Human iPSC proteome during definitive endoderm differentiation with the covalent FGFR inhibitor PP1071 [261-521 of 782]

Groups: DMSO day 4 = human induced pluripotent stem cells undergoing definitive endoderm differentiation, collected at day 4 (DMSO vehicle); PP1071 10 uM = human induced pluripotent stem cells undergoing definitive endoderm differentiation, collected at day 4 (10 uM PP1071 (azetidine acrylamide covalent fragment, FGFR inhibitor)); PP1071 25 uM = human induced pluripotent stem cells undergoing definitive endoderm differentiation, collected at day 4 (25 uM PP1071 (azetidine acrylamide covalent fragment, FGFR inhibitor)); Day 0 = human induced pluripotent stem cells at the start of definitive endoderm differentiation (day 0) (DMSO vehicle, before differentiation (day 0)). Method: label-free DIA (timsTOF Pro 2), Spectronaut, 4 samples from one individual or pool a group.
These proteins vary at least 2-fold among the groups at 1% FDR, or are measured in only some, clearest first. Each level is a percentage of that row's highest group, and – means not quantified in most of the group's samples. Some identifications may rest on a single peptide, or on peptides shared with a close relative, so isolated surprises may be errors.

Gene,Name,DMSO day 4,PP1071 10 uM,PP1071 25 uM,Day 0
CRELD1,Protein disulfide isomerase CRELD1,37,39,100,24
SLC1A5,Neutral amino acid transporter B(0),45,69,69,100
SLC31A1,High affinity copper uptake protein 1,74,71,27,100
ZNF865,Zinc finger protein 865,18,21,100,17
BCAM,Basal cell adhesion molecule,38,53,46,100
GPC6,Glypican-6,88,68,100,36
SPRY4,Protein sprouty homolog 4,100,24,–,100
HELLS,Lymphoid-specific helicase,67,56,43,100
COL5A1,Collagen alpha-1(V) chain,42,62,100,32
P0DOX5,Immunoglobulin gamma-1 heavy chain,28,45,100,34
ITPK1,Inositol-tetrakisphosphate 1-kinase,54,55,41,100
COL4A3,Collagen alpha-3(IV) chain,82,64,100,23
LRRC41,Leucine-rich repeat-containing protein 41,50,99,100,43
HIGD1A,"HIG1 domain family member 1A, mitochondrial",62,68,100,33
DCLK1,Serine/threonine-protein kinase DCLK1,34,38,44,100
KCTD15,BTB/POZ domain-containing protein KCTD15,78,83,100,46
GPT2,Alanine aminotransferase 2,64,55,46,100
SPTBN2,"Spectrin beta chain, non-erythrocytic 2",71,77,100,47
TBC1D4,TBC1 domain family member 4,44,69,80,100
ASMTL,Probable bifunctional dTTP/UTP pyrophosphatase/methyltransferase protein,65,50,49,100
SLC35A4,SLC35A4 upstream open reading frame protein,94,85,39,100
GNAO1,Guanine nucleotide-binding protein G(o) subunit alpha,75,39,49,100
DAB2,Disabled homolog 2,58,76,100,34
ZBTB10,Zinc finger and BTB domain-containing protein 10,63,86,100,47
MKI67,Proliferation marker protein Ki-67,59,54,47,100
PSMF1,Proteasome inhibitor PI31 subunit,100,92,45,91
DCTPP1,dCTP pyrophosphatase 1,47,34,33,100
ERH,Enhancer of rudimentary homolog,71,50,30,100
CASTOR2,Cytosolic arginine sensor for mTORC1 subunit 2,100,62,42,45
KIF2C,Kinesin-like protein KIF2C,50,50,46,100
COX7A2,"Cytochrome c oxidase subunit 7A2, mitochondrial",65,48,32,100
CD9,CD9 antigen,25,34,39,100
DYNLRB1,Dynein light chain roadblock-type 1,100,60,37,94
NDUFA5,NADH dehydrogenase [ubiquinone] 1 alpha subcomplex subunit 5,70,50,33,100
SUV39H1,Histone-lysine N-methyltransferase SUV39H1,38,38,100,46
ESRP2,Epithelial splicing regulatory protein 2,66,73,44,100
EPB41L3,Band 4.1-like protein 3,100,61,58,43
ITGAV,Integrin alpha-V,74,72,100,46
GSTO1,Glutathione S-transferase omega-1,100,53,49,37
CADPS,Calcium-dependent secretion activator 1,32,94,100,63
AK4,"Adenylate kinase 4, mitochondrial",48,39,47,100
CABP7,Calcium-binding protein 7,30,46,100,19
HLA-A,"HLA class I histocompatibility antigen, A alpha chain",51,45,39,100
CBR3,Carbonyl reductase [NADPH] 3,46,84,78,100
SORL1,Sortilin-related receptor,61,50,43,100
CDH3,Cadherin-3,43,80,83,100
LAD1,Ladinin-1,54,58,36,100
APOBEC3C,DNA dC->dU-editing enzyme APOBEC-3C,100,60,30,48
LAMTOR5,Ragulator complex protein LAMTOR5,97,49,37,100
SHISA2,Protein shisa-2 homolog,100,–,–,40
PPDPF,Pancreatic progenitor cell differentiation and proliferation factor,92,40,–,100
PREX1,"Phosphatidylinositol 3,4,5-trisphosphate-dependent Rac exchanger 1 protein",100,40,48,37
LRP4,Low-density lipoprotein receptor-related protein 4,35,75,100,44
OSBPL5,Oxysterol-binding protein-related protein 5,29,59,100,47
PAWR,PRKC apoptosis WT1 regulator protein,51,61,48,100
MALT1,Mucosa-associated lymphoid tissue lymphoma translocation protein 1,84,84,100,44
RAB6B,Ras-related protein Rab-6B,43,82,58,100
MAP1LC3A,Microtubule-associated protein 1 light chain 3 alpha,71,79,100,35
ZNF445,Zinc finger protein 445,40,–,100,23
AP3S2,AP-3 complex subunit sigma-2,78,66,36,100
CDCA7L,Cell division cycle-associated 7-like protein,42,36,35,100
ALAD,Delta-aminolevulinic acid dehydratase,100,85,89,45
SEMA5A,Semaphorin-5A,45,54,100,29
DNPEP,Aspartyl aminopeptidase,70,50,47,100
AP1M2,AP-1 complex subunit mu-2,46,66,54,100
ARL10,ADP-ribosylation factor-like protein 10,100,–,–,26
CPVL,Probable serine carboxypeptidase CPVL,48,57,68,100
PDZRN3,E3 ubiquitin-protein ligase PDZRN3,23,58,61,100
EPCAM,Epithelial cell adhesion molecule,55,57,44,100
TRIM25,E3 ubiquitin/ISG15 ligase TRIM25,42,51,51,100
ZNF428,Zinc finger protein 428,100,80,64,33
SMAD3,Mothers against decapentaplegic homolog 3,34,61,100,28
PTPRD,Receptor-type tyrosine-protein phosphatase delta,50,70,100,49
ITGA9,Integrin alpha-9,100,58,63,37
CYP26A1,Cytochrome P450 26A1,100,28,25,34
TNC,Tenascin,65,75,100,43
ZNF721,Zinc finger protein 721,38,100,–,18
FRZB,Secreted frizzled-related protein 3,98,33,100,–
GPRC5B,G-protein coupled receptor family C group 5 member B,38,80,100,56
RBPMS2,RNA-binding protein with multiple splicing 2,65,64,48,100
NEFM,Neurofilament medium polypeptide,40,93,100,54
TDRD7,Tudor domain-containing protein 7,100,33,33,42
TSKU,Tsukushi,100,47,58,39
FSIP1,Fibrous sheath-interacting protein 1,43,58,100,30
STARD4,StAR-related lipid transfer protein 4,41,31,35,100
ARHGAP42,Rho GTPase-activating protein 42,100,47,53,40
PSME1,Proteasome activator complex subunit 1,68,48,52,100
SPCS1,Signal peptidase complex subunit 1,100,68,24,79
FKBP9,Peptidyl-prolyl cis-trans isomerase FKBP9,93,69,100,42
CCN1,CCN family member 1,41,47,100,43
PLBD2,Putative phospholipase B-like 2,53,46,49,100
NIPA1,Magnesium transporter NIPA1,100,22,–,89
TUSC3,Dolichyl-diphosphooligosaccharide--protein glycosyltransferase subunit TUSC3,100,69,78,44
INCENP,Inner centromere protein,56,57,49,100
COMMD2,COMM domain-containing protein 2,76,57,100,34
CYB5R2,NADH-cytochrome b5 reductase 2,46,54,58,100
FZD7,Frizzled-7,100,59,39,55
NRP2,Neuropilin-2,47,50,100,41
TUBB6,Tubulin beta-6 chain,65,73,100,47
REV1,DNA repair protein REV1,34,73,100,–
VRTN,Vertnin,100,75,45,74
GPAM,"Glycerol-3-phosphate acyltransferase 1, mitochondrial",77,82,100,37
TDRP,Testis development-related protein,50,61,44,100
PIM2,Serine/threonine-protein kinase pim-2,–,27,–,100
PLS3,Plastin-3,43,100,97,66
SOX2,Transcription factor SOX-2,37,86,74,100
PYCARD,Apoptosis-associated speck-like protein containing a CARD,39,35,–,100
TENM4,Teneurin-4,26,53,100,–
MOXD1,DBH-like monooxygenase protein 1,26,28,100,37
SERPINI1,Neuroserpin,100,34,41,63
HLA-C,"HLA class I histocompatibility antigen, C alpha chain",50,52,37,100
SV2A,Synaptic vesicle glycoprotein 2A,60,67,45,100
TGFB1,Transforming growth factor beta-1 proprotein,100,69,85,34
FAM89A,Protein FAM89A,100,53,–,29
BMI1,Polycomb complex protein BMI-1,66,63,100,24
UQCR11,Cytochrome b-c1 complex subunit 10,85,44,34,100
TCF7L1,Transcription factor 7-like 1,45,29,–,100
GLTP,Glycolipid transfer protein,72,32,55,100
GULP1,PTB domain-containing engulfment adapter protein 1,44,62,59,100
PNPLA2,Patatin-like phospholipase domain-containing protein 2,47,–,100,30
SLC29A1,Equilibrative nucleoside transporter 1,56,47,45,100
RABGAP1L,Rab GTPase-activating protein 1-like,47,38,100,34
DERL2,Derlin-2,62,90,100,34
DCAF5,DDB1- and CUL4-associated factor 5,100,78,73,43
EFNA5,Ephrin-A5,59,88,100,29
KCTD9,BTB/POZ domain-containing protein KCTD9,33,34,100,33
INPP4A,Inositol polyphosphate-4-phosphatase type I A,100,75,73,50
ACTA1,"Actin, alpha skeletal muscle",58,65,100,37
MT1H,Metallothionein-1H,29,100,73,24
SEPTIN3,Neuronal-specific septin-3,48,69,91,100
SCPEP1,Retinoid-inducible serine carboxypeptidase,53,45,44,100
CBR1,Carbonyl reductase [NADPH] 1,49,89,80,100
BBS9,Protein PTHB1,100,56,21,40
LITAF,Lipopolysaccharide-induced tumor necrosis factor-alpha factor,30,100,74,82
POLR2L,"DNA-directed RNA polymerases I, II, and III subunit RPABC5",84,69,37,100
COLEC12,Collectin-12,100,49,44,–
TMOD1,Tropomodulin-1,100,41,39,–
CPZ,Carboxypeptidase Z,49,92,100,44
ABHD6,Monoacylglycerol lipase ABHD6,100,53,27,61
JAM3,Junctional adhesion molecule C,88,66,100,49
HPRT1,Hypoxanthine-guanine phosphoribosyltransferase,48,52,49,100
TMEM205,Transmembrane protein 205,76,51,46,100
CMAS,N-acylneuraminate cytidylyltransferase,88,58,48,100
H2BC14,Histone H2B type 1-M,47,70,100,30
JARID2,Protein Jumonji,50,57,52,100
PCOLCE2,Procollagen C-endopeptidase enhancer 2,29,69,100,38
TYRO3,Tyrosine-protein kinase receptor TYRO3,80,65,100,40
SOCS2,Suppressor of cytokine signaling 2,53,94,100,37
CDC42EP1,Cdc42 effector protein 1,100,51,91,40
GPC4,Glypican-4,100,65,77,37
NID2,Nidogen-2,–,53,100,30
IMPA2,Inositol monophosphatase 2,55,53,45,100
TPST1,Protein-tyrosine sulfotransferase 1,38,50,100,36
HTRA1,Serine protease HTRA1,37,55,100,57
LAMB1,Laminin subunit beta-1,77,90,100,47
SMPDL3B,Acid sphingomyelinase-like phosphodiesterase 3b,41,66,79,100
ZSCAN10,Zinc finger and SCAN domain-containing protein 10,40,73,–,100
CWC27,Spliceosome-associated protein CWC27 homolog,100,58,49,58
ARHGAP28,Rho GTPase-activating protein 28,100,80,76,46
OSBP2,Oxysterol-binding protein 2,66,23,–,100
RIGI,Antiviral innate immune response receptor RIG-I,100,35,48,53
DYNLL2,"Dynein light chain 2, cytoplasmic",95,71,40,100
TCHH,Trichohyalin,72,83,100,34
SLC25A6,ADP/ATP translocase 3,59,75,100,44
PARVA,Alpha-parvin,88,78,100,48
LDLR,Low-density lipoprotein receptor,46,76,100,45
NEXN,Nexilin,62,74,100,40
PIP4P2,"Type 2 phosphatidylinositol 4,5-bisphosphate 4-phosphatase",40,48,37,100
TANC1,Protein TANC1,44,82,100,43
SLC39A8,Metal cation symporter ZIP8,100,26,–,43
ISOC2,Isochorismatase domain-containing protein 2,54,57,45,100
TRMT112,Multifunctional methyltransferase subunit TRM112-like protein,78,60,42,100
DENND2B,DENN domain-containing protein 2B,82,79,100,49
FBLN2,Fibulin-2,50,59,100,29
LDHA,L-lactate dehydrogenase A chain,74,55,47,100
SKP1,S-phase kinase-associated protein 1,87,56,42,100
RMND1,Required for meiotic nuclear division protein 1 homolog,65,72,100,49
CMC4,Cx9C motif-containing protein 4,26,–,–,100
SECISBP2L,Selenocysteine insertion sequence-binding protein 2-like,49,56,100,28
NUDT7,Peroxisomal coenzyme A diphosphatase NUDT7,42,20,–,100
NXN,Nucleoredoxin,100,95,99,47
EXT1,Exostosin-1,50,52,100,39
FGFR4,Fibroblast growth factor receptor 4,69,–,31,100
COL9A2,Collagen alpha-2(IX) chain,100,31,–,–
LMCD1,LIM and cysteine-rich domains protein 1,53,47,100,46
DDR1,Epithelial discoidin domain-containing receptor 1,63,40,100,82
DBI,Acyl-CoA-binding protein,95,47,53,100
MAGED1,Melanoma-associated antigen D1,100,75,57,44
NEFL,Neurofilament light polypeptide,39,69,100,41
HEBP2,Heme-binding protein 2,71,100,89,46
S100A9,Protein S100-A9,25,–,59,100
LHFPL2,LHFPL tetraspan subfamily member 2 protein,100,–,–,27
EIF2AK4,eIF-2-alpha kinase GCN2,58,49,57,100
NFKB2,Nuclear factor NF-kappa-B p100 subunit,56,83,100,49
FSCN1,Fascin,100,80,83,50
RIDA,2-iminobutanoate/2-iminopropanoate deaminase,49,43,50,100
SLC38A5,Sodium-coupled neutral amino acid transporter 5,47,–,–,100
RBL1,Retinoblastoma-like protein 1,33,37,100,41
MAGI3,"Membrane-associated guanylate kinase, WW and PDZ domain-containing protein 3",100,85,83,44
CYB5A,Cytochrome b5,37,46,65,100
PALM2AKAP2,PALM2-AKAP2 fusion protein,48,62,85,100
TCP11L1,T-complex protein 11-like protein 1,100,48,52,42
DCX,Neuronal migration protein doublecortin,40,71,100,85
PROM1,Prominin-1,41,80,67,100
TIMM13,Mitochondrial import inner membrane translocase subunit Tim13,73,65,40,100
SPIN4,Spindlin-4,39,92,100,54
HNF1A,Hepatocyte nuclear factor 1-alpha,100,44,–,42
CACNB3,Voltage-dependent L-type calcium channel subunit beta-3,93,89,100,40
CORO2B,Coronin-2B,37,63,100,69
SNCB,Beta-synuclein,47,–,–,100
AKR1B15,Aldo-keto reductase family 1 member B15,100,47,46,69
SYNJ2,Synaptojanin-2,55,74,100,43
PTRHD1,Putative peptidyl-tRNA hydrolase PTRHD1,100,80,24,100
WDR54,WD repeat-containing protein 54,97,50,47,100
SNX24,Sorting nexin-24,77,69,100,42
COL4A5,Collagen alpha-5(IV) chain,100,86,90,40
CHST6,Carbohydrate sulfotransferase 6,37,76,–,100
GNG5,Guanine nucleotide-binding protein G(I)/G(S)/G(O) subunit gamma-5,99,39,54,100
NFX1,Transcriptional repressor NF-X1,37,47,100,54
TCEAL9,Transcription elongation factor A protein-like 9,66,71,100,38
EPHB3,Ephrin type-B receptor 3,100,47,46,47
PLPP1,Phospholipid phosphatase 1,61,70,100,40
JPH3,Junctophilin-3,24,100,–,–
IFITM1,Interferon-induced transmembrane protein 1,35,100,52,40
ZAP70,Tyrosine-protein kinase ZAP-70,100,38,84,–
CHCHD2,Coiled-coil-helix-coiled-coil-helix domain-containing protein 2,91,52,38,100
LPL,Lipoprotein lipase,–,100,–,32
RAB38,Ras-related protein Rab-38,65,33,–,100
MAPK6,Mitogen-activated protein kinase 6,65,42,–,100
SALL1,Sal-like protein 1,100,46,38,43
TLCD1,TLC domain-containing protein 1,30,58,100,45
ERCC4,DNA repair endonuclease XPF,29,60,100,43
FUT8,"Alpha-(1,6)-fucosyltransferase",66,100,91,48
SNRPF,Small nuclear ribonucleoprotein F,84,72,48,100
PARD6G,Partitioning defective 6 homolog gamma,56,62,100,47
H1-2,Histone H1.2,100,73,44,98
GGCT,Gamma-glutamylcyclotransferase,50,62,58,100
ATP2A3,Sarcoplasmic/endoplasmic reticulum calcium ATPase 3,45,40,42,100
TMSB15A/TMSB15B,Thymosin beta-15A,100,38,44,49
TTL,Tubulin--tyrosine ligase,82,86,100,47
LAMC3,Laminin subunit gamma-3,64,60,100,29
SLC6A6,Sodium- and chloride-dependent taurine transporter,38,40,–,100
CCDC22,Coiled-coil domain-containing protein 22,100,87,85,50
SRR,Serine racemase,100,73,67,39
NFYB,Nuclear transcription factor Y subunit beta,86,59,46,100
SSH1,Protein phosphatase Slingshot homolog 1,55,58,100,38
CRIPTO,Protein Cripto,73,33,–,100
ACTN2,Alpha-actinin-2,74,58,38,100
SKA2,Spindle and kinetochore-associated protein 2,49,43,38,100
GATA4,Transcription factor GATA-4,100,42,55,–
ID1,DNA-binding protein inhibitor ID-1,95,100,85,47
HECW2,E3 ubiquitin-protein ligase HECW2,80,77,100,41
CXCL12,Stromal cell-derived factor 1,–,41,50,100
TMEM256,Transmembrane protein 256,91,48,30,100
LZTS1,Leucine zipper putative tumor suppressor 1,60,55,100,37
GCHFR,GTP cyclohydrolase 1 feedback regulatory protein,94,91,38,100
PHLDA1,Pleckstrin homology-like domain family A member 1,44,71,69,100
SYDE1,Rho GTPase-activating protein SYDE1,50,45,100,38
MTARC1,Mitochondrial amidoxime-reducing component 1,90,62,47,100
TTC28,Tetratricopeptide repeat protein 28,74,74,100,49
L3HYPDH,Trans-3-hydroxy-L-proline dehydratase,65,82,100,49